**Eicosanoids and related oxylipins in tumor-adjacent colon of Pirc rats on naproxen and EPA diets**

Apc-mutant F344 Pirc rats, a model of familial adenomatous polyposis, were fed for 20 weeks a control diet or diets containing naproxen, EPA free acid, or low- or high-dose TP-252 (a stabilized EPA), each EPA source alone or with naproxen. Naproxen blocks the cyclooxygenases that make prostaglandins. Dietary EPA competes with arachidonic acid and gives rise to omega-3 mediators such as HEPEs, resolvins and 3-series prostaglandins. Oxylipins were measured in tumor-adjacent colon by targeted LC-MS/MS.

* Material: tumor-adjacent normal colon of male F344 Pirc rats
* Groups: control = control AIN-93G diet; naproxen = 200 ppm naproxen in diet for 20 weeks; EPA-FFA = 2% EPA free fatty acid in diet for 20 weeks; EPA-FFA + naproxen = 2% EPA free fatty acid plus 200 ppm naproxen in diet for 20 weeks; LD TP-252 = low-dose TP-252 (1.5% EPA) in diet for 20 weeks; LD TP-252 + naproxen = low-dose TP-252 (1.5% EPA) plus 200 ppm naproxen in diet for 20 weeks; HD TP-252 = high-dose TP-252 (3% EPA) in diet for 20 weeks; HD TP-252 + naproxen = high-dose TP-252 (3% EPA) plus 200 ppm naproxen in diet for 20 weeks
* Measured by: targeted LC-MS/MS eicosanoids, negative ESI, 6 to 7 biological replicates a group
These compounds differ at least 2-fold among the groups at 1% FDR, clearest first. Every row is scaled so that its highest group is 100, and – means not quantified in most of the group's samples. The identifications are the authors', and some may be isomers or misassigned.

Name,control,naproxen,EPA-FFA,EPA-FFA + naproxen,LD TP-252,LD TP-252 + naproxen,HD TP-252,HD TP-252 + naproxen
11-HEPE,5,1,32,18,40,28,100,61
18-HEPE,4,1,17,14,19,23,100,42
12-HEPE,3,3,30,34,45,28,100,77
8-HEPE,3,2,15,17,30,22,100,58
5-HEPE,2,1,22,15,24,21,100,59
15(S)-HEPE,5,2,33,19,32,30,100,51
PGE3,6,1,47,34,79,32,100,60
9-HEPE,2,2,14,15,23,19,100,56
PGE1,100,9,39,6,71,8,45,9
PGJ2,100,13,15,5,41,7,28,4
Prostaglandin A2,100,15,15,6,39,8,27,5
"13,14-Dihydro-15-keto PGE2",100,17,26,7,53,10,29,8
Bicyclo-PGE2,100,12,15,13,39,14,27,6
8-HETE,100,48,19,19,27,31,29,15
PGD2,100,13,30,7,55,11,39,7
15-keto PGE2,100,24,27,11,40,14,21,8
"11,12-DiHETrE",100,25,11,10,17,21,14,12
5-HETE,100,35,14,15,22,22,27,13
"14,15-DiHETrE",100,26,12,12,21,26,15,15
13-HDoHE,100,23,62,17,79,23,66,23
11(R)-HEDE,100,27,29,14,71,31,58,19
9-HETE,100,32,16,20,27,25,38,19
15(S)-HEDE,100,38,33,20,44,39,58,26
"8,9-DiHETrE",100,29,16,16,26,20,16,35
15-keto PGF2alpha,100,37,26,14,55,25,29,17
15-OxoETE,100,44,28,26,24,29,26,21
PGE2,100,48,24,20,49,32,23,21
5(6)-EpETrE,100,66,27,28,35,46,38,32
"5(S),12(S)-DiHETE",100,78,23,37,49,28,27,36
12-HETE,100,80,29,35,51,46,37,38
"5(S),15(S)-DiHEPE",73,39,19,30,41,42,100,38
14-HDoHE,100,35,63,41,85,38,81,48
15-HETE,100,50,36,26,56,41,35,31
PGF2a,100,61,27,25,59,50,33,34
11-HETE,100,45,45,22,63,42,50,32
14(15)-EpETrE,100,87,44,29,55,55,38,27
16-HDoHE,100,34,59,37,83,41,77,43
13-HODE,100,50,55,30,65,54,68,52
10-HDoHE,100,39,38,33,50,41,71,51
17-HDoHE,100,70,41,39,77,40,68,52
12-HHTrE,100,84,39,46,46,81,39,56

EPA-derived hydroxy acids (5-, 8-, 9-, 11-, 12-, 15- and 18-HEPE) and PGE3 are at a few percent of their maximum in control and naproxen colon and peak with high-dose TP-252. Cyclooxygenase products such as PGE1, PGD2, PGJ2 and the PGE2 metabolites are highest on the control diet and fall sharply in the naproxen-containing groups. Lipoxygenase and epoxide-hydrolase products of arachidonic acid, such as 5-HETE and 14,15-DiHETrE, are also highest in controls.